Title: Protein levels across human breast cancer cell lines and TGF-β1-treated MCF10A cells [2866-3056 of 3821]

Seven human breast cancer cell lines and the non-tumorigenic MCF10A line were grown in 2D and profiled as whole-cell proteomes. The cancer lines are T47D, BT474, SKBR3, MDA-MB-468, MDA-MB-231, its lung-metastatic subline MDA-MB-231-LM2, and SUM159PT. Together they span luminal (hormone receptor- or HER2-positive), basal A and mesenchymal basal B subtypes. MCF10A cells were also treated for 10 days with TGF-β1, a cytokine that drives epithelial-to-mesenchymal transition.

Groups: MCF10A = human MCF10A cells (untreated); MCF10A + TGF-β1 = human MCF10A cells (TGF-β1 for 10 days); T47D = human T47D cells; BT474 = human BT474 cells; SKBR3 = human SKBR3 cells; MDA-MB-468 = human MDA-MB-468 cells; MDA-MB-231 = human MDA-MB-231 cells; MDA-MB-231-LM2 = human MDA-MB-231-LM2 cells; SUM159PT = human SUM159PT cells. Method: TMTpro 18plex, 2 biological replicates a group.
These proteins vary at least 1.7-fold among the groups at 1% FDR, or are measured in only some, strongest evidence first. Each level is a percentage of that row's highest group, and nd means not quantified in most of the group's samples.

gene	protein_id	protein	MCF10A	MCF10A + TGF-β1	T47D	BT474	SKBR3	MDA-MB-468	MDA-MB-231	MDA-MB-231-LM2	SUM159PT
PDHB	P11177	Pyruvate dehydrogenase E1 component subunit beta, mitochondrial	89	78	81	78	100	77	53	54	67
PISD	Q9UG56	Phosphatidylserine decarboxylase proenzyme, mitochondrial	72	52	73	85	100	74	54	50	54
USP19	O94966	Ubiquitin carboxyl-terminal hydrolase 19	69	68	54	52	73	60	82	100	70
IPO9	Q96P70	Importin-9	92	100	81	52	85	61	71	75	67
ATAD3A	Q9NVI7	ATPase family AAA domain-containing protein 3A	86	99	51	77	100	59	72	63	83
CRTC1	Q6UUV9	CREB-regulated transcription coactivator 1	91	73	51	61	56	79	76	65	100
NDUFV2	P19404	NADH dehydrogenase [ubiquinone] flavoprotein 2, mitochondrial	82	81	64	100	87	89	54	56	61
EMC4	Q5J8M3	ER membrane protein complex subunit 4	81	80	100	67	43	69	81	72	57
MAP3K4	Q9Y6R4	Mitogen-activated protein kinase kinase kinase 4	84	77	60	55	100	62	85	53	72
RNGTT	O60942	mRNA-capping enzyme	56	55	53	71	71	88	100	61	62
TRAPPC6B	Q86SZ2	Trafficking protein particle complex subunit 6B	66	95	100	91	55	56	96	95	67
ESRRA	P11474	Steroid hormone receptor ERR1	80	48	56	73	100	82	56	52	52
TAF9	Q16594	Transcription initiation factor TFIID subunit 9	82	100	50	50	84	54	61	66	70
RAPGEF6	Q8TEU7	Rap guanine nucleotide exchange factor 6	98	75	73	52	63	70	88	100	72
MRPS12	O15235	Small ribosomal subunit protein uS12m	88	59	48	74	100	52	55	48	62
NFXL1	Q6ZNB6	NF-X1-type zinc finger protein NFXL1	100	91	58	70	84	57	93	60	52
DDX56	Q9NY93	Probable ATP-dependent RNA helicase DDX56	86	60	90	53	100	78	88	68	63
VDAC3	Q9Y277	Non-selective voltage-gated ion channel VDAC3	71	67	100	62	57	51	52	55	66
CHLSN	Q9BRJ6	Protein cholesin	68	61	57	72	50	100	75	73	93
CNOT6L	Q96LI5	CCR4-NOT transcription complex subunit 6-like	61	57	48	100	64	42	42	48	49
ABCE1	P61221	ATP-binding cassette sub-family E member 1	93	70	54	56	75	65	100	95	70
PDCD6IP	Q8WUM4	Programmed cell death 6-interacting protein	60	80	100	59	100	59	77	99	55
GRWD1	Q9BQ67	Glutamate-rich WD repeat-containing protein 1	77	59	58	53	66	76	100	62	52
SRPK1	Q96SB4	SRSF protein kinase 1	82	75	55	54	68	71	100	98	61
VTI1B	Q9UEU0	Vesicle transport through interaction with t-SNAREs homolog 1B	50	51	100	80	76	63	57	65	66
GANC	Q8TET4	Neutral alpha-glucosidase C	82	82	37	35	44	63	66	75	100
ZC3HC1	Q86WB0	Zinc finger C3HC-type protein 1	71	63	80	68	100	49	52	56	75
CHMP2B	Q9UQN3	Charged multivesicular body protein 2b	69	95	76	100	83	52	74	61	66
FANCA	O15360	Fanconi anemia group A protein	55	54	64	64	53	55	100	91	80
ENOSF1	Q7L5Y1	Mitochondrial enolase superfamily member 1	59	60	59	60	79	100	54	53	79
KIAA1143	Q96AT1	Uncharacterized protein KIAA1143	61	53	93	49	54	71	84	100	73
MIA2	Q96PC5	Melanoma inhibitory activity protein 2	73	77	100	92	71	50	55	58	64
STX12	Q86Y82	Syntaxin-12	67	100	64	66	58	51	62	55	70
SBDS	Q9Y3A5	Ribosome maturation protein SBDS	81	92	73	66	100	53	95	89	63
AKAP13	Q12802	A-kinase anchor protein 13	94	100	65	53	84	82	65	87	100
MTMR6	Q9Y217	Phosphatidylinositol-3,5-bisphosphate 3-phosphatase MTMR6	73	100	61	65	69	73	51	63	83
CDKAL1	Q5VV42	Threonylcarbamoyladenosine tRNA methylthiotransferase	69	82	68	51	68	87	100	79	87
CLOCK	O15516	Circadian locomoter output cycles protein kaput	100	91	47	61	61	62	64	59	67
NCS1	P62166	Neuronal calcium sensor 1	62	69	66	53	48	51	52	53	100
YARS2	Q9Y2Z4	Tyrosine--tRNA ligase, mitochondrial	92	72	100	76	90	59	52	65	65
BCAP29	Q9UHQ4	B-cell receptor-associated protein 29	57	100	53	58	51	62	59	70	69
GABARAP	O95166	Gamma-aminobutyric acid receptor-associated protein	72	90	91	82	65	78	88	100	43
VMA21	Q3ZAQ7	Vacuolar ATPase assembly integral membrane protein VMA21	58	58	75	54	53	100	87	93	62
CERS2	Q96G23	Ceramide synthase 2	91	100	96	48	81	65	79	82	83
CLIP2	Q9UDT6	CAP-Gly domain-containing linker protein 2	49	61	48	46	52	62	53	59	100
PLPP6	Q8IY26	Polyisoprenoid diphosphate/phosphate phosphohydrolase PLPP6	89	92	100	67	62	84	51	47	75
RCOR1	Q9UKL0	REST corepressor 1	61	53	96	100	73	85	69	61	69
PRPF3	O43395	U4/U6 small nuclear ribonucleoprotein Prp3	64	57	57	63	55	57	100	85	53
CRLF3	Q8IUI8	Cytokine receptor-like factor 3	79	85	97	47	82	56	100	75	68
ELAC2	Q9BQ52	Zinc phosphodiesterase ELAC protein 2	88	54	66	67	88	70	100	85	55
RCC1L	Q96I51	RCC1-like G exchanging factor-like protein	78	71	88	100	87	54	51	59	64
LGMN	Q99538	Legumain	63	66	91	83	100	86	73	71	50
TRMT10C	Q7L0Y3	tRNA methyltransferase 10 homolog C	74	56	100	75	67	67	63	61	51
EXOC3	O60645	Exocyst complex component 3	52	64	100	63	75	79	67	66	86
VDAC1	P21796	Non-selective voltage-gated ion channel VDAC1	100	92	54	89	61	64	60	60	74
CLPTM1L	Q96KA5	Lipid scramblase CLPTM1L	53	55	80	71	57	100	60	57	72
TXNDC9	O14530	Thioredoxin domain-containing protein 9	68	83	58	51	63	64	100	88	57
DPH5	Q9H2P9	Diphthine methyl ester synthase	60	58	51	51	51	78	72	100	62
PLPBP	O94903	Pyridoxal phosphate homeostasis protein	80	70	100	83	50	73	60	61	71
TRIP13	Q15645	Pachytene checkpoint protein 2 homolog	60	58	100	61	62	85	61	55	97
FRYL	O94915	Protein furry homolog-like	84	94	64	54	65	94	100	94	89
STRN	O43815	Striatin	56	66	83	77	100	97	62	50	62
MBD3	O95983	Methyl-CpG-binding domain protein 3	62	53	79	74	100	74	96	99	76
ATP5MF	P56134	ATP synthase F(0) complex subunit f, mitochondrial	86	72	83	100	85	70	53	54	73
PPWD1	Q96BP3	Peptidylprolyl isomerase domain and WD repeat-containing protein 1	67	64	64	53	69	62	94	100	85
AGK	Q53H12	Acylglycerol kinase, mitochondrial	67	63	87	100	75	53	55	59	61
SIPA1	Q96FS4	Signal-induced proliferation-associated protein 1	71	93	59	52	91	55	89	100	90
FAF1	Q9UNN5	FAS-associated factor 1	62	58	55	54	96	100	76	72	66
RAP1GDS1	P52306	Rap1 GTPase-GDP dissociation stimulator 1	84	100	53	76	86	64	80	98	69
TM9SF4	Q92544	Transmembrane 9 superfamily member 4	65	84	92	100	58	57	54	63	62
CWC27	Q6UX04	Spliceosome-associated protein CWC27 homolog	70	56	63	58	54	60	100	95	86
SEL1L	Q9UBV2	Protein sel-1 homolog 1	59	67	100	92	62	53	56	59	71
GLOD4	Q9HC38	Glyoxalase domain-containing protein 4	71	78	73	100	69	66	93	90	52
TBC1D4	O60343	TBC1 domain family member 4	77	65	53	87	77	60	100	64	57
EEFSEC	P57772	Selenocysteine-specific elongation factor	76	78	88	67	81	100	53	55	86
SOD1	P00441	Superoxide dismutase [Cu-Zn]	45	34	43	100	50	73	47	42	52
CDK5RAP3	Q96JB5	CDK5 regulatory subunit-associated protein 3	56	81	100	64	70	65	68	52	79
PEX16	Q9Y5Y5	Peroxisomal membrane protein PEX16	63	70	100	58	71	83	54	52	55
C11orf98	E9PRG8	Uncharacterized protein C11orf98	76	58	91	53	68	100	85	73	58
C5orf24	Q7Z6I8	UPF0461 protein C5orf24	100	88	61	83	52	71	85	94	99
CEPT1	Q9Y6K0	Choline/ethanolaminephosphotransferase 1	80	74	100	58	67	95	67	66	53
WDR62	O43379	WD repeat-containing protein 62	60	64	54	48	80	88	94	100	66
MPST	P25325	3-mercaptopyruvate sulfurtransferase	100	98	54	90	64	82	58	66	67
SNX12	Q9UMY4	Sorting nexin-12	73	84	100	57	73	62	53	56	66
SHC1	P29353	SHC-transforming protein 1	85	100	80	55	80	54	52	71	87
ARHGEF12	Q9NZN5	Rho guanine nucleotide exchange factor 12	55	60	89	100	80	100	58	72	72
HPF1	Q9NWY4	Histone PARylation factor 1	54	60	62	61	54	77	87	100	76
TRIM26	Q12899	Tripartite motif-containing protein 26	81	56	61	51	54	100	63	61	55
BCS1L	Q9Y276	Mitochondrial chaperone BCS1	82	61	67	61	100	52	66	76	64
ACTA1	P68133	Actin, alpha skeletal muscle	69	100	58	59	52	71	63	68	78
SMNDC1	O75940	Survival of motor neuron-related-splicing factor 30	89	73	61	51	60	82	100	84	77
ATP5F1D	P30049	ATP synthase F(1) complex subunit delta, mitochondrial	100	76	82	87	73	69	48	59	75
MRPS22	P82650	Small ribosomal subunit protein mS22	83	58	80	77	100	60	57	54	57
ALDOA	P04075	Fructose-bisphosphate aldolase A	64	69	59	65	100	61	52	55	68
RAP1B	P61224	Ras-related protein Rap-1b	75	95	76	51	64	57	67	100	83
MCTS1	Q9ULC4	Malignant T-cell-amplified sequence 1	70	77	91	66	53	66	100	83	61
NCSTN	Q92542	Nicastrin	75	87	84	53	64	57	68	86	100
MRPS7	Q9Y2R9	Small ribosomal subunit protein uS7m	85	59	94	82	100	66	55	55	59
ZC3H7B	Q9UGR2	Zinc finger CCCH domain-containing protein 7B	74	87	51	69	60	62	71	70	100
DNA2	P51530	DNA replication ATP-dependent helicase/nuclease DNA2	63	52	72	69	100	76	94	91	56
LEMD2	Q8NC56	LEM domain-containing protein 2	56	75	83	72	69	100	52	55	65
PTRH1	Q86Y79	Peptidyl-tRNA hydrolase	67	68	79	100	74	46	47	62	64
WASHC2A	Q641Q2	WASH complex subunit 2A	86	100	70	70	67	51	68	72	73
LAP3	P28838	Cytosol aminopeptidase	74	68	67	73	52	68	100	71	98
XPNPEP3	Q9NQH7	Xaa-Pro aminopeptidase 3	97	78	96	100	67	66	54	61	74
SEPTIN11	Q9NVA2	Septin-11	63	53	38	100	59	51	61	59	69
CPD	O75976	Carboxypeptidase D	66	55	95	76	100	68	61	54	62
PDHA1	P08559	Pyruvate dehydrogenase E1 component subunit alpha, somatic form, mitochondrial	91	83	81	83	100	83	54	56	69
SLC25A5	P05141	ADP/ATP translocase 2	59	53	77	65	86	100	66	68	58
GUSB	P08236	Beta-glucuronidase	45	37	73	48	100	56	47	46	54
DNAJC1	Q96KC8	DnaJ homolog subfamily C member 1	59	84	54	100	70	73	81	92	58
PPP1R12A	O14974	Protein phosphatase 1 regulatory subunit 12A	64	81	61	68	60	53	100	83	88
RRP8	O43159	Ribosomal RNA-processing protein 8	100	81	78	83	90	51	82	75	83
PDCD11	Q14690	Protein RRP5 homolog	100	69	63	53	84	60	84	64	75
TONSL	Q96HA7	Tonsoku-like protein	55	45	47	55	54	73	100	79	52
ACADM	P11310	Medium-chain specific acyl-CoA dehydrogenase, mitochondrial	100	78	54	67	87	75	64	73	53
GEMIN4	P57678	Gem-associated protein 4	85	56	69	54	64	73	100	97	68
SURF4	O15260	Surfeit locus protein 4	53	100	71	72	58	54	61	67	81
LAMTOR3	Q9UHA4	Ragulator complex protein LAMTOR3	63	100	89	66	68	59	43	55	60
TJAP1	Q5JTD0	Tight junction-associated protein 1	80	100	63	53	51	69	84	88	77
SNX6	Q9UNH7	Sorting nexin-6	65	77	100	83	60	52	72	84	77
PCED1B	Q96HM7	PC-esterase domain-containing protein 1B	52	47	100	79	69	55	49	47	59
DIDO1	Q9BTC0	Death-inducer obliterator 1	73	77	84	100	53	56	62	71	80
COG3	Q96JB2	Conserved oligomeric Golgi complex subunit 3	55	77	71	100	74	66	63	52	57
TMEM161A	Q9NX61	Transmembrane protein 161A	92	67	65	53	85	100	82	87	84
CLASP1	Q7Z460	CLIP-associating protein 1	79	83	53	83	56	64	66	72	100
VPS26A	O75436	Vacuolar protein sorting-associated protein 26A	67	83	51	83	100	77	84	66	66
SET	Q01105	Protein SET	76	51	73	100	73	61	58	60	67
NRAS	P01111	GTPase NRas	71	86	40	59	54	100	79	76	80
ILF3	Q12906	Interleukin enhancer-binding factor 3	67	63	53	79	63	91	100	77	78
UFC1	Q9Y3C8	Ubiquitin-fold modifier-conjugating enzyme 1	82	94	97	100	95	81	55	62	65
UFL1	O94874	E3 UFM1-protein ligase 1	66	91	100	82	82	77	68	53	89
VTA1	Q9NP79	Vacuolar protein sorting-associated protein VTA1 homolog	75	74	84	51	77	100	99	75	80
UBLCP1	Q8WVY7	Ubiquitin-like domain-containing CTD phosphatase 1	79	90	72	57	54	77	100	94	79
ZBED6	P86452	Zinc finger BED domain-containing protein 6	83	81	52	100	55	45	66	78	63
TP53BP1	Q12888	TP53-binding protein 1	53	87	90	87	71	62	66	67	100
DLGAP4	Q9Y2H0	Disks large-associated protein 4	54	93	77	84	100	60	67	78	50
KIAA0319L	Q8IZA0	Dyslexia-associated protein KIAA0319-like protein	61	69	100	82	64	86	64	53	62
PPAN	Q9NQ55	Suppressor of SWI4 1 homolog	86	57	60	68	85	100	89	64	55
CEBPZ	Q03701	CCAAT/enhancer-binding protein zeta	100	70	70	52	94	85	90	78	75
SLU7	O95391	Pre-mRNA-splicing factor SLU7	59	54	67	50	52	70	100	75	56
DOCK7	Q96N67	Dedicator of cytokinesis protein 7	82	100	57	54	83	68	88	83	93
PIGT	Q969N2	GPI-anchor transamidase component PIGT	62	61	87	83	100	54	66	56	71
GNPDA1	P46926	Glucosamine-6-phosphate deaminase 1	88	91	100	52	87	58	64	68	67
NT5DC3	Q86UY8	5'-nucleotidase domain-containing protein 3	71	67	50	63	97	62	100	80	56
ARHGAP27	Q6ZUM4	Rho GTPase-activating protein 27	65	63	100	82	70	75	55	60	47
KNOP1	Q1ED39	Lysine-rich nucleolar protein 1	80	54	97	83	100	76	62	59	73
RNF145	Q96MT1	RING finger protein 145	100	69	58	45	59	61	59	82	63
DCAF8	Q5TAQ9	DDB1- and CUL4-associated factor 8	68	69	100	63	81	46	58	78	56
TSPAN14	Q8NG11	Tetraspanin-14	80	57	59	56	61	56	100	94	42
EML2	O95834	Echinoderm microtubule-associated protein-like 2	100	96	74	80	92	81	60	52	67
QSOX2	Q6ZRP7	Sulfhydryl oxidase 2	59	71	77	60	54	56	86	100	62
HDGF	P51858	Hepatoma-derived growth factor	100	77	64	53	69	63	58	53	75
BTF3L4	Q96K17	Transcription factor BTF3 homolog 4	58	52	89	95	68	100	73	64	66
ITGB5	P18084	Integrin beta-5	67	98	62	72	89	91	57	56	100
UBA2	Q9UBT2	SUMO-activating enzyme subunit 2	59	53	58	70	64	100	53	55	66
UNC119B	A6NIH7	Protein unc-119 homolog B	77	79	98	100	52	66	69	69	82
ANAPC7	Q9UJX3	Anaphase-promoting complex subunit 7	67	61	78	69	61	53	100	94	73
ENY2	Q9NPA8	Transcription and mRNA export factor ENY2	73	61	100	96	50	66	80	93	75
SPC24	Q8NBT2	Kinetochore protein Spc24	69	53	64	47	51	100	92	96	63
ADI1	Q9BV57	Acireductone dioxygenase	94	79	68	53	71	100	81	60	73
TXNDC5	Q8NBS9	Thioredoxin domain-containing protein 5	58	92	58	54	72	78	68	62	100
ATP6V1E1	P36543	V-type proton ATPase subunit E 1	68	81	100	78	81	71	53	58	69
ITM2B	Q9Y287	Integral membrane protein 2B	65	81	61	87	53	80	100	83	85
DDX20	Q9UHI6	Probable ATP-dependent RNA helicase DDX20	87	69	76	53	60	72	100	94	75
ERAL1	O75616	GTPase Era, mitochondrial	74	55	100	74	98	56	61	57	74
EHD4	Q9H223	EH domain-containing protein 4	84	97	94	55	74	57	82	100	99
SNX14	Q9Y5W7	Sorting nexin-14	62	67	74	100	80	69	60	52	64
ELMO2	Q96JJ3	Engulfment and cell motility protein 2	68	100	50	55	68	61	96	97	74
VPS33A	Q96AX1	Vacuolar protein sorting-associated protein 33A	52	72	100	74	66	52	64	54	52
RBCK1	Q9BYM8	RanBP-type and C3HC4-type zinc finger-containing protein 1	76	89	51	71	100	58	55	54	79
DYSF	O75923	Dysferlin	56	77	45	51	53	64	100	71	44
APOOL	Q6UXV4	MICOS complex subunit MIC27	95	81	88	100	97	62	51	70	83
GOLGA7	Q7Z5G4	Golgin subfamily A member 7	57	47	61	54	50	100	59	61	65
API5	Q9BZZ5	Apoptosis inhibitor 5	59	52	54	65	66	100	68	62	58
SMARCA5	O60264	SWI/SNF-related matrix-associated actin-dependent regulator of chromatin subfamily A member 5	76	60	53	100	87	73	67	65	80
NHERF2	Q15599	Na(+)/H(+) exchange regulatory cofactor NHE-RF2	49	53	54	50	89	64	78	100	50
BAG4	O95429	BAG family molecular chaperone regulator 4	84	100	69	52	60	61	65	76	69
FAM111A	Q96PZ2	Serine protease FAM111A	56	55	72	55	53	74	94	100	63
TMED9	Q9BVK6	Transmembrane emp24 domain-containing protein 9	78	100	99	90	67	66	53	57	91
TJP2	Q9UDY2	Tight junction protein 2	100	68	66	85	93	94	78	73	54
LDLRAP1	Q5SW96	Low density lipoprotein receptor adapter protein 1	84	76	63	88	93	100	62	51	65
ATG4B	Q9Y4P1	Cysteine protease ATG4B	71	76	92	100	54	74	59	60	58
LSM4	Q9Y4Z0	U6 snRNA-associated Sm-like protein LSm4	71	55	53	60	49	69	80	100	78
TACO1	Q9BSH4	Translational activator of cytochrome c oxidase 1	67	53	79	75	100	52	62	58	63
NGLY1	Q96IV0	Peptide-N(4)-(N-acetyl-beta-glucosaminyl)asparagine amidase	56	63	67	100	97	55	83	71	77
BAZ1B	Q9UIG0	Tyrosine-protein kinase BAZ1B	64	54	62	100	100	64	78	72	78
PRPF40B	Q6NWY9	Pre-mRNA-processing factor 40 homolog B	60	55	100	48	72	49	51	47	59
AIP	O00170	AH receptor-interacting protein	75	77	63	78	54	99	78	100	63
ATP5F1A	P25705	ATP synthase F(1) complex subunit alpha, mitochondrial	90	74	82	100	75	69	54	55	75
EIF6	P56537	Eukaryotic translation initiation factor 6	76	83	73	97	89	55	93	100	60